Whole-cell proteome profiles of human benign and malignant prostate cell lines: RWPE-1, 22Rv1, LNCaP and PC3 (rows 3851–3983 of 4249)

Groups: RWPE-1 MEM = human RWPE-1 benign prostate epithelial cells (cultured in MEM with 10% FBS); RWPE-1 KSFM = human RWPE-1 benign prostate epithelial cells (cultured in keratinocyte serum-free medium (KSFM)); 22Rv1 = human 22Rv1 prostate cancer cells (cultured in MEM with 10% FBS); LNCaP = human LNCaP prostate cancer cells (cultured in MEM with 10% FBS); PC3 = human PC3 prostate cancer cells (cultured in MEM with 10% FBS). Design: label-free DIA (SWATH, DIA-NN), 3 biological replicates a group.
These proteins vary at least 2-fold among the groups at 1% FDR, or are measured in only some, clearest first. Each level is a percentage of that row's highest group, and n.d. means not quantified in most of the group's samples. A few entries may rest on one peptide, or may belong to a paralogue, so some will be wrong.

- ZCRB1 – Zinc finger CCHC-type and RNA-binding motif-containing protein 1 [Q8TBF4]; RWPE-1 MEM = 55, RWPE-1 KSFM = 44, 22Rv1 = 100, LNCaP = 77, PC3 = 59
- SLC25A23 – Mitochondrial adenyl nucleotide antiporter SLC25A23 [Q9BV35]; RWPE-1 MEM = 53, RWPE-1 KSFM = 50, 22Rv1 = 78, LNCaP = 100, PC3 = 84
- FAM185A – Protein FAM185A [Q8N0U4]; RWPE-1 MEM = 67, RWPE-1 KSFM = 91, 22Rv1 = 43, LNCaP = 100, PC3 = 42
- CEP250 – Centrosome-associated protein CEP250 [Q9BV73]; RWPE-1 MEM = 65, RWPE-1 KSFM = 50, 22Rv1 = 37, LNCaP = 41, PC3 = 100
- NOVA1 – RNA-binding protein Nova-1 [P51513]; RWPE-1 MEM = n.d., RWPE-1 KSFM = n.d., 22Rv1 = 46, LNCaP = n.d., PC3 = 100
- SORT1 – Sortilin [Q99523]; RWPE-1 MEM = 100, RWPE-1 KSFM = 44, 22Rv1 = 75, LNCaP = 49, PC3 = 100
- ERO1B – ERO1-like protein beta [Q86YB8]; RWPE-1 MEM = n.d., RWPE-1 KSFM = 56, 22Rv1 = 100, LNCaP = 87, PC3 = 45
- YJU2 – Splicing factor YJU2 [Q9BW85]; RWPE-1 MEM = 97, RWPE-1 KSFM = 100, 22Rv1 = 59, LNCaP = 60, PC3 = 48
- NFKBIE – NF-kappa-B inhibitor epsilon [O00221]; RWPE-1 MEM = 46, RWPE-1 KSFM = 41, 22Rv1 = 38, LNCaP = n.d., PC3 = 100
- TPM2 – Tropomyosin beta chain [P07951]; RWPE-1 MEM = 100, RWPE-1 KSFM = 86, 22Rv1 = 62, LNCaP = 45, PC3 = 62
- TTK – Dual specificity protein kinase TTK [P33981]; RWPE-1 MEM = 46, RWPE-1 KSFM = 80, 22Rv1 = 58, LNCaP = n.d., PC3 = 100
- HMGN1 – Non-histone chromosomal protein HMG-14 [P05114]; RWPE-1 MEM = 59, RWPE-1 KSFM = 83, 22Rv1 = 29, LNCaP = 100, PC3 = 71
- JMY – Junction-mediating and -regulatory protein [Q8N9B5]; RWPE-1 MEM = 91, RWPE-1 KSFM = 100, 22Rv1 = 63, LNCaP = 74, PC3 = 46
- TAF5 – Transcription initiation factor TFIID subunit 5 [Q15542]; RWPE-1 MEM = 84, RWPE-1 KSFM = 100, 22Rv1 = 65, LNCaP = 62, PC3 = 49
- SYNJ1 – Synaptojanin-1 [O43426]; RWPE-1 MEM = 52, RWPE-1 KSFM = 49, 22Rv1 = 70, LNCaP = 50, PC3 = 100
- KHDC4 – KH homology domain-containing protein 4 [Q7Z7F0]; RWPE-1 MEM = 100, RWPE-1 KSFM = 78, 22Rv1 = 68, LNCaP = 47, PC3 = 82
- SLC36A1 – Proton-coupled amino acid transporter 1 [Q7Z2H8]; RWPE-1 MEM = 100, RWPE-1 KSFM = 63, 22Rv1 = 35, LNCaP = 28, PC3 = 41
- SAMD1 – Sterile alpha motif domain-containing protein 1 [Q6SPF0]; RWPE-1 MEM = 80, RWPE-1 KSFM = 82, 22Rv1 = 100, LNCaP = 60, PC3 = 46
- MPC1 – Mitochondrial pyruvate carrier 1 [Q9Y5U8]; RWPE-1 MEM = 100, RWPE-1 KSFM = 97, 22Rv1 = 63, LNCaP = 99, PC3 = 32
- CHMP1A – Charged multivesicular body protein 1a [Q9HD42]; RWPE-1 MEM = 100, RWPE-1 KSFM = 70, 22Rv1 = 99, LNCaP = 49, PC3 = 87
- ATP5MJ – ATP synthase F(0) complex subunit j, mitochondrial [P56378]; RWPE-1 MEM = 90, RWPE-1 KSFM = 96, 22Rv1 = 89, LNCaP = 100, PC3 = 39
- ARSK – Arylsulfatase K [Q6UWY0]; RWPE-1 MEM = 80, RWPE-1 KSFM = 62, 22Rv1 = n.d., LNCaP = 34, PC3 = 100
- CDC45 – Cell division control protein 45 homolog [O75419]; RWPE-1 MEM = n.d., RWPE-1 KSFM = 28, 22Rv1 = 100, LNCaP = 41, PC3 = 44
- TCEAL3 – Transcription elongation factor A protein-like 3 [Q969E4]; RWPE-1 MEM = 91, RWPE-1 KSFM = 66, 22Rv1 = 49, LNCaP = 54, PC3 = 100
- DNAJC25 – DnaJ homolog subfamily C member 25 [Q9H1X3]; RWPE-1 MEM = 100, RWPE-1 KSFM = 72, 22Rv1 = n.d., LNCaP = 71, PC3 = 37
- POLR1F – DNA-directed RNA polymerase I subunit RPA43 [Q3B726]; RWPE-1 MEM = 49, RWPE-1 KSFM = 61, 22Rv1 = 100, LNCaP = 68, PC3 = 58
- TTPAL – Alpha-tocopherol transfer protein-like [Q9BTX7]; RWPE-1 MEM = 100, RWPE-1 KSFM = 73, 22Rv1 = n.d., LNCaP = 49, PC3 = 80
- POM121 – Nuclear envelope pore membrane protein POM 121 [Q96HA1]; RWPE-1 MEM = 57, RWPE-1 KSFM = 42, 22Rv1 = 59, LNCaP = 65, PC3 = 100
- ZNF316 – Zinc finger protein 316 [A6NFI3]; RWPE-1 MEM = 33, RWPE-1 KSFM = 40, 22Rv1 = 100, LNCaP = 53, PC3 = 63
- VWA5B2 – von Willebrand factor A domain-containing protein 5B2 [Q8N398]; RWPE-1 MEM = 52, RWPE-1 KSFM = 38, 22Rv1 = 78, LNCaP = 100, PC3 = n.d.
- CYP2S1 – Cytochrome P450 2S1 [Q96SQ9]; RWPE-1 MEM = 36, RWPE-1 KSFM = 60, 22Rv1 = n.d., LNCaP = n.d., PC3 = 100
- RPF1 – Ribosome production factor 1 [Q9H9Y2]; RWPE-1 MEM = 100, RWPE-1 KSFM = 99, 22Rv1 = 64, LNCaP = 92, PC3 = 46
- REPS2 – RalBP1-associated Eps domain-containing protein 2 [Q8NFH8]; RWPE-1 MEM = 35, RWPE-1 KSFM = 30, 22Rv1 = 31, LNCaP = 100, PC3 = 52
- DXO – Decapping and exoribonuclease protein [O77932]; RWPE-1 MEM = 31, RWPE-1 KSFM = 43, 22Rv1 = 100, LNCaP = 60, PC3 = 61
- PPP1R2 – Protein phosphatase inhibitor 2 [P41236]; RWPE-1 MEM = 100, RWPE-1 KSFM = 80, 22Rv1 = 66, LNCaP = 42, PC3 = 74
- UBE2J1 – Ubiquitin-conjugating enzyme E2 J1 [Q9Y385]; RWPE-1 MEM = 55, RWPE-1 KSFM = 46, 22Rv1 = 100, LNCaP = 47, PC3 = 65
- PDLIM2 – PDZ and LIM domain protein 2 [Q96JY6]; RWPE-1 MEM = 100, RWPE-1 KSFM = 87, 22Rv1 = n.d., LNCaP = 39, PC3 = 56
- CNTNAP3B/CNTNAP3 – Contactin-associated protein-like 3B [Q96NU0]; RWPE-1 MEM = n.d., RWPE-1 KSFM = 39, 22Rv1 = n.d., LNCaP = n.d., PC3 = 100
- CNOT6L – CCR4-NOT transcription complex subunit 6-like [Q96LI5]; RWPE-1 MEM = 93, RWPE-1 KSFM = 90, 22Rv1 = 100, LNCaP = 48, PC3 = 83
- ENY2 – Transcription and mRNA export factor ENY2 [Q9NPA8]; RWPE-1 MEM = 75, RWPE-1 KSFM = 48, 22Rv1 = 89, LNCaP = 100, PC3 = 63
- LDHD – Probable D-lactate dehydrogenase, mitochondrial [Q86WU2]; RWPE-1 MEM = 86, RWPE-1 KSFM = 82, 22Rv1 = 48, LNCaP = 100, PC3 = 70
- RNF2 – E3 ubiquitin-protein ligase RING2 [Q99496]; RWPE-1 MEM = 41, RWPE-1 KSFM = 51, 22Rv1 = 100, LNCaP = 82, PC3 = 49
- ABL1 – Tyrosine-protein kinase ABL1 [P00519]; RWPE-1 MEM = 95, RWPE-1 KSFM = 100, 22Rv1 = 76, LNCaP = 50, PC3 = 43
- TTF2 – Transcription termination factor 2 [Q9UNY4]; RWPE-1 MEM = 46, RWPE-1 KSFM = 66, 22Rv1 = 100, LNCaP = 81, PC3 = 86
- FHIP2B – FHF complex subunit HOOK-interacting protein 2B [Q86V87]; RWPE-1 MEM = 52, RWPE-1 KSFM = 38, 22Rv1 = 100, LNCaP = 99, PC3 = 92
- NFKBIB – NF-kappa-B inhibitor beta [Q15653]; RWPE-1 MEM = 100, RWPE-1 KSFM = 56, 22Rv1 = 49, LNCaP = 56, PC3 = 91
- BAZ1A – Bromodomain adjacent to zinc finger domain protein 1A [Q9NRL2]; RWPE-1 MEM = 100, RWPE-1 KSFM = 73, 22Rv1 = 49, LNCaP = 41, PC3 = 46
- CYP4F2 – Cytochrome P450 4F2 [P78329]; RWPE-1 MEM = 97, RWPE-1 KSFM = 100, 22Rv1 = 39, LNCaP = 64, PC3 = 42
- NTN4 – Netrin-4 [Q9HB63]; RWPE-1 MEM = 42, RWPE-1 KSFM = n.d., 22Rv1 = n.d., LNCaP = n.d., PC3 = 100
- COLEC12 – Collectin-12 [Q5KU26]; RWPE-1 MEM = n.d., RWPE-1 KSFM = n.d., 22Rv1 = 100, LNCaP = 33, PC3 = n.d.
- TNRC6B – Trinucleotide repeat-containing gene 6B protein [Q9UPQ9]; RWPE-1 MEM = 53, RWPE-1 KSFM = 49, 22Rv1 = 39, LNCaP = 44, PC3 = 100
- PRKAG2 – 5'-AMP-activated protein kinase subunit gamma-2 [Q9UGJ0]; RWPE-1 MEM = 40, RWPE-1 KSFM = 36, 22Rv1 = 58, LNCaP = 44, PC3 = 100
- SLC26A2 – Sulfate transporter [P50443]; RWPE-1 MEM = 99, RWPE-1 KSFM = 92, 22Rv1 = n.d., LNCaP = 49, PC3 = 100
- GSE1 – Genetic suppressor element 1 [Q14687]; RWPE-1 MEM = 100, RWPE-1 KSFM = 59, 22Rv1 = n.d., LNCaP = 82, PC3 = 45
- PHACTR4 – Phosphatase and actin regulator 4 [Q8IZ21]; RWPE-1 MEM = 100, RWPE-1 KSFM = 99, 22Rv1 = 57, LNCaP = 48, PC3 = 85
- SNAP47 – Synaptosomal-associated protein 47 [Q5SQN1]; RWPE-1 MEM = 45, RWPE-1 KSFM = 40, 22Rv1 = 39, LNCaP = n.d., PC3 = 100
- NEIL2 – Endonuclease 8-like 2 [Q969S2]; RWPE-1 MEM = n.d., RWPE-1 KSFM = n.d., 22Rv1 = 39, LNCaP = 100, PC3 = 50
- SERINC3 – Serine incorporator 3 [Q13530]; RWPE-1 MEM = 100, RWPE-1 KSFM = 59, 22Rv1 = 44, LNCaP = 45, PC3 = 65
- DYNC2I2 – Cytoplasmic dynein 2 intermediate chain 2 [Q96EX3]; RWPE-1 MEM = 91, RWPE-1 KSFM = 77, 22Rv1 = 85, LNCaP = 39, PC3 = 100
- GGT1 – Glutathione hydrolase 1 proenzyme [P19440]; RWPE-1 MEM = n.d., RWPE-1 KSFM = 99, 22Rv1 = 44, LNCaP = 100, PC3 = 73
- CNN3 – Calponin-3 [Q15417]; RWPE-1 MEM = 67, RWPE-1 KSFM = 50, 22Rv1 = 67, LNCaP = 70, PC3 = 100
- CMTM4 – CKLF-like MARVEL transmembrane domain-containing protein 4 [Q8IZR5]; RWPE-1 MEM = 36, RWPE-1 KSFM = n.d., 22Rv1 = 100, LNCaP = 94, PC3 = n.d.
- MGRN1 – E3 ubiquitin-protein ligase MGRN1 [O60291]; RWPE-1 MEM = 46, RWPE-1 KSFM = 51, 22Rv1 = 91, LNCaP = 100, PC3 = 90
- HERPUD1 – Homocysteine-responsive endoplasmic reticulum-resident ubiquitin-like domain member 1 protein [Q15011]; RWPE-1 MEM = n.d., RWPE-1 KSFM = 61, 22Rv1 = 47, LNCaP = 100, PC3 = n.d.
- CDK5RAP2 – CDK5 regulatory subunit-associated protein 2 [Q96SN8]; RWPE-1 MEM = 44, RWPE-1 KSFM = 55, 22Rv1 = 100, LNCaP = 34, PC3 = 67
- ZBED1 – E3 SUMO-protein ligase ZBED1 [O96006]; RWPE-1 MEM = 38, RWPE-1 KSFM = n.d., 22Rv1 = 64, LNCaP = 100, PC3 = 40
- BPTF – Nucleosome-remodeling factor subunit BPTF [Q12830]; RWPE-1 MEM = 87, RWPE-1 KSFM = 94, 22Rv1 = 55, LNCaP = 50, PC3 = 100
- ABCA12 – Glucosylceramide transporter ABCA12 [Q86UK0]; RWPE-1 MEM = 100, RWPE-1 KSFM = 47, 22Rv1 = n.d., LNCaP = n.d., PC3 = n.d.
- NUFIP1 – FMR1-interacting protein NUFIP1 [Q9UHK0]; RWPE-1 MEM = 60, RWPE-1 KSFM = 49, 22Rv1 = 100, LNCaP = n.d., PC3 = 36
- ATRN – Attractin [O75882]; RWPE-1 MEM = 74, RWPE-1 KSFM = 50, 22Rv1 = 97, LNCaP = 91, PC3 = 100
- MPP2 – MAGUK p55 subfamily member 2 [Q14168]; RWPE-1 MEM = 36, RWPE-1 KSFM = n.d., 22Rv1 = 83, LNCaP = 64, PC3 = 100
- WDR47 – WD repeat-containing protein 47 [O94967]; RWPE-1 MEM = 52, RWPE-1 KSFM = 60, 22Rv1 = 62, LNCaP = 42, PC3 = 100
- CDKN2C – Cyclin-dependent kinase 4 inhibitor C [P42773]; RWPE-1 MEM = 52, RWPE-1 KSFM = 67, 22Rv1 = 38, LNCaP = 70, PC3 = 100
- SELENOS – Selenoprotein S [Q9BQE4]; RWPE-1 MEM = 90, RWPE-1 KSFM = 100, 22Rv1 = n.d., LNCaP = 37, PC3 = 43
- FAM8A1 – Protein FAM8A1 [Q9UBU6]; RWPE-1 MEM = 49, RWPE-1 KSFM = 49, 22Rv1 = 100, LNCaP = 77, PC3 = 75
- WRAP73 – WD repeat-containing protein WRAP73 [Q9P2S5]; RWPE-1 MEM = n.d., RWPE-1 KSFM = n.d., 22Rv1 = 54, LNCaP = 37, PC3 = 100
- ADAM17 – Disintegrin and metalloproteinase domain-containing protein 17 [P78536]; RWPE-1 MEM = 100, RWPE-1 KSFM = 66, 22Rv1 = 53, LNCaP = 47, PC3 = 91
- SARAF – Store-operated calcium entry-associated regulatory factor [Q96BY9]; RWPE-1 MEM = n.d., RWPE-1 KSFM = n.d., 22Rv1 = 47, LNCaP = 100, PC3 = n.d.
- TRIM16 – Tripartite motif-containing protein 16 [O95361]; RWPE-1 MEM = 100, RWPE-1 KSFM = 47, 22Rv1 = 34, LNCaP = 32, PC3 = 43
- TMUB2 – Transmembrane and ubiquitin-like domain-containing protein 2 [Q71RG4]; RWPE-1 MEM = 32, RWPE-1 KSFM = n.d., 22Rv1 = 42, LNCaP = n.d., PC3 = 100
- CDC42SE2 – CDC42 small effector protein 2 [Q9NRR3]; RWPE-1 MEM = 100, RWPE-1 KSFM = 69, 22Rv1 = n.d., LNCaP = 43, PC3 = 37
- KDM6A – Lysine-specific demethylase 6A [O15550]; RWPE-1 MEM = 47, RWPE-1 KSFM = 41, 22Rv1 = 48, LNCaP = 100, PC3 = 51
- IRAK1 – Interleukin-1 receptor-associated kinase 1 [P51617]; RWPE-1 MEM = 46, RWPE-1 KSFM = 50, 22Rv1 = 73, LNCaP = 90, PC3 = 100
- CCDC88A – Girdin [Q3V6T2]; RWPE-1 MEM = 62, RWPE-1 KSFM = 46, 22Rv1 = n.d., LNCaP = n.d., PC3 = 100
- ASAP2 – Arf-GAP with SH3 domain, ANK repeat and PH domain-containing protein 2 [O43150]; RWPE-1 MEM = 65, RWPE-1 KSFM = 100, 22Rv1 = 47, LNCaP = 48, PC3 = 99
- LYN – Tyrosine-protein kinase Lyn [P07948]; RWPE-1 MEM = 64, RWPE-1 KSFM = n.d., 22Rv1 = 100, LNCaP = 72, PC3 = 43
- BOLA3 – BolA-like protein 3 [Q53S33]; RWPE-1 MEM = 45, RWPE-1 KSFM = 38, 22Rv1 = 100, LNCaP = 64, PC3 = 46
- SEC22A – Vesicle-trafficking protein SEC22a [Q96IW7]; RWPE-1 MEM = 75, RWPE-1 KSFM = 71, 22Rv1 = 48, LNCaP = 64, PC3 = 100
- EMC8 – ER membrane protein complex subunit 8 [O43402]; RWPE-1 MEM = 80, RWPE-1 KSFM = 100, 22Rv1 = 44, LNCaP = 89, PC3 = 67
- CRYAA – Alpha-crystallin A chain [P02489]; RWPE-1 MEM = 100, RWPE-1 KSFM = 100, 22Rv1 = 34, LNCaP = n.d., PC3 = n.d.
- RBFA – Putative ribosome-binding factor A, mitochondrial [Q8N0V3]; RWPE-1 MEM = 42, RWPE-1 KSFM = 71, 22Rv1 = 85, LNCaP = 100, PC3 = 56
- PLXNB1 – Plexin-B1 [O43157]; RWPE-1 MEM = 83, RWPE-1 KSFM = 100, 22Rv1 = n.d., LNCaP = 44, PC3 = 75
- CDK5RAP1 – Mitochondrial tRNA methylthiotransferase CDK5RAP1 [Q96SZ6]; RWPE-1 MEM = 80, RWPE-1 KSFM = 100, 22Rv1 = 72, LNCaP = 53, PC3 = 49
- SAT2 – Thialysine N-epsilon-acetyltransferase [Q96F10]; RWPE-1 MEM = 52, RWPE-1 KSFM = 42, 22Rv1 = 65, LNCaP = 100, PC3 = 54
- CDK18 – Cyclin-dependent kinase 18 [Q07002]; RWPE-1 MEM = 84, RWPE-1 KSFM = 100, 22Rv1 = 68, LNCaP = 38, PC3 = 72
- FBXL20 – F-box/LRR-repeat protein 20 [Q96IG2]; RWPE-1 MEM = 88, RWPE-1 KSFM = 100, 22Rv1 = 74, LNCaP = 39, PC3 = 53
- PI3 – Elafin [P19957]; RWPE-1 MEM = 100, RWPE-1 KSFM = n.d., 22Rv1 = n.d., LNCaP = n.d., PC3 = 39
- CDKN1A – Cyclin-dependent kinase inhibitor 1 [P38936]; RWPE-1 MEM = 100, RWPE-1 KSFM = n.d., 22Rv1 = 41, LNCaP = n.d., PC3 = n.d.
- C6orf136 – Uncharacterized protein C6orf136 [Q5SQH8]; RWPE-1 MEM = 68, RWPE-1 KSFM = 98, 22Rv1 = 100, LNCaP = 50, PC3 = 33
- UQCRQ – Cytochrome b-c1 complex subunit 8 [O14949]; RWPE-1 MEM = 92, RWPE-1 KSFM = 86, 22Rv1 = 100, LNCaP = 48, PC3 = 58
- Mgu – Uroporphyrinogen-III synthase [P10746]; RWPE-1 MEM = 49, RWPE-1 KSFM = 59, 22Rv1 = 100, LNCaP = 79, PC3 = 65
- CADM4 – Cell adhesion molecule 4 [Q8NFZ8]; RWPE-1 MEM = 54, RWPE-1 KSFM = 42, 22Rv1 = 100, LNCaP = 67, PC3 = 66
- POP7 – Ribonuclease P protein subunit p20 [O75817]; RWPE-1 MEM = 80, RWPE-1 KSFM = 72, 22Rv1 = 67, LNCaP = 100, PC3 = 50
- PPP3R1 – Calcineurin subunit B type 1 [P63098]; RWPE-1 MEM = 47, RWPE-1 KSFM = 55, 22Rv1 = 76, LNCaP = 100, PC3 = 71
- STARD9 – StAR-related lipid transfer protein 9 [Q9P2P6]; RWPE-1 MEM = 83, RWPE-1 KSFM = 70, 22Rv1 = 67, LNCaP = 48, PC3 = 100
- MRFAP1 – MORF4 family-associated protein 1 [Q9Y605]; RWPE-1 MEM = 73, RWPE-1 KSFM = 45, 22Rv1 = 100, LNCaP = 78, PC3 = 49
- MIB1 – E3 ubiquitin-protein ligase MIB1 [Q86YT6]; RWPE-1 MEM = 61, RWPE-1 KSFM = 56, 22Rv1 = 57, LNCaP = 43, PC3 = 100
- P3H4 – Endoplasmic reticulum protein SC65 [Q92791]; RWPE-1 MEM = 68, RWPE-1 KSFM = 63, 22Rv1 = 100, LNCaP = 40, PC3 = 63
- TRAPPC13 – Trafficking protein particle complex subunit 13 [A5PLN9]; RWPE-1 MEM = 65, RWPE-1 KSFM = 45, 22Rv1 = 100, LNCaP = 66, PC3 = 57
- PDE6D – Retinal rod rhodopsin-sensitive cGMP 3',5'-cyclic phosphodiesterase subunit delta [O43924]; RWPE-1 MEM = 44, RWPE-1 KSFM = 49, 22Rv1 = 99, LNCaP = 60, PC3 = 100
- SASH1 – SAM and SH3 domain-containing protein 1 [O94885]; RWPE-1 MEM = 100, RWPE-1 KSFM = 67, 22Rv1 = n.d., LNCaP = 43, PC3 = 62
- F8A1 – 40-kDa huntingtin-associated protein [P23610]; RWPE-1 MEM = n.d., RWPE-1 KSFM = 45, 22Rv1 = 100, LNCaP = 54, PC3 = 65
- KNSTRN – Small kinetochore-associated protein [Q9Y448]; RWPE-1 MEM = 50, RWPE-1 KSFM = 81, 22Rv1 = 59, LNCaP = 68, PC3 = 100
- KNOP1 – Lysine-rich nucleolar protein 1 [Q1ED39]; RWPE-1 MEM = 71, RWPE-1 KSFM = 74, 22Rv1 = 68, LNCaP = 100, PC3 = 45
- BTN3A3 – Butyrophilin subfamily 3 member A3 [O00478]; RWPE-1 MEM = n.d., RWPE-1 KSFM = n.d., 22Rv1 = n.d., LNCaP = 44, PC3 = 100
- NME2P1 – Putative nucleoside diphosphate kinase [O60361]; RWPE-1 MEM = 44, RWPE-1 KSFM = 81, 22Rv1 = 36, LNCaP = 90, PC3 = 100
- XPR1 – Solute carrier family 53 member 1 [Q9UBH6]; RWPE-1 MEM = 47, RWPE-1 KSFM = 52, 22Rv1 = 100, LNCaP = 57, PC3 = 35
- PXDC1 – PX domain-containing protein 1 [Q5TGL8]; RWPE-1 MEM = 100, RWPE-1 KSFM = 71, 22Rv1 = 44, LNCaP = n.d., PC3 = n.d.
- CTIF – CBP80/20-dependent translation initiation factor [O43310]; RWPE-1 MEM = 81, RWPE-1 KSFM = 100, 22Rv1 = 40, LNCaP = n.d., PC3 = 57
- CPVL – Probable serine carboxypeptidase CPVL [Q9H3G5]; RWPE-1 MEM = 64, RWPE-1 KSFM = 65, 22Rv1 = n.d., LNCaP = n.d., PC3 = 100
- RCAN3 – Calcipressin-3 [Q9UKA8]; RWPE-1 MEM = n.d., RWPE-1 KSFM = n.d., 22Rv1 = 100, LNCaP = 48, PC3 = 48
- CEP350 – Centrosome-associated protein 350 [Q5VT06]; RWPE-1 MEM = 100, RWPE-1 KSFM = 50, 22Rv1 = 43, LNCaP = n.d., PC3 = 39
- TRIM22 – E3 ubiquitin-protein ligase TRIM22 [Q8IYM9]; RWPE-1 MEM = 100, RWPE-1 KSFM = 57, 22Rv1 = n.d., LNCaP = n.d., PC3 = 46
- SUMO3 – Small ubiquitin-related modifier 3 [P55854]; RWPE-1 MEM = 42, RWPE-1 KSFM = 46, 22Rv1 = 41, LNCaP = n.d., PC3 = 100
- NAT1 – Arylamine N-acetyltransferase 1 [P18440]; RWPE-1 MEM = 49, RWPE-1 KSFM = 49, 22Rv1 = 60, LNCaP = 100, PC3 = 56
- MAP3K4 – Mitogen-activated protein kinase kinase kinase 4 [Q9Y6R4]; RWPE-1 MEM = 47, RWPE-1 KSFM = 38, 22Rv1 = 61, LNCaP = 46, PC3 = 100
- IL6ST – Interleukin-6 receptor subunit beta [P40189]; RWPE-1 MEM = 100, RWPE-1 KSFM = 39, 22Rv1 = n.d., LNCaP = n.d., PC3 = 46
- POLI – DNA polymerase iota [Q9UNA4]; RWPE-1 MEM = n.d., RWPE-1 KSFM = n.d., 22Rv1 = 97, LNCaP = 100, PC3 = 39
- DOCK11 – Dedicator of cytokinesis protein 11 [Q5JSL3]; RWPE-1 MEM = n.d., RWPE-1 KSFM = n.d., 22Rv1 = 32, LNCaP = n.d., PC3 = 100
- NDFIP1 – NEDD4 family-interacting protein 1 [Q9BT67]; RWPE-1 MEM = 100, RWPE-1 KSFM = 41, 22Rv1 = n.d., LNCaP = n.d., PC3 = 65
- PRKAR1B – cAMP-dependent protein kinase type I-beta regulatory subunit [P31321]; RWPE-1 MEM = 44, RWPE-1 KSFM = 43, 22Rv1 = n.d., LNCaP = n.d., PC3 = 100
- NSUN6 – tRNA (cytosine(72)-C(5))-methyltransferase NSUN6 [Q8TEA1]; RWPE-1 MEM = 66, RWPE-1 KSFM = 78, 22Rv1 = 54, LNCaP = 100, PC3 = 48
- MAST4 – Microtubule-associated serine/threonine-protein kinase 4 [O15021]; RWPE-1 MEM = 100, RWPE-1 KSFM = 76, 22Rv1 = 40, LNCaP = 57, PC3 = 59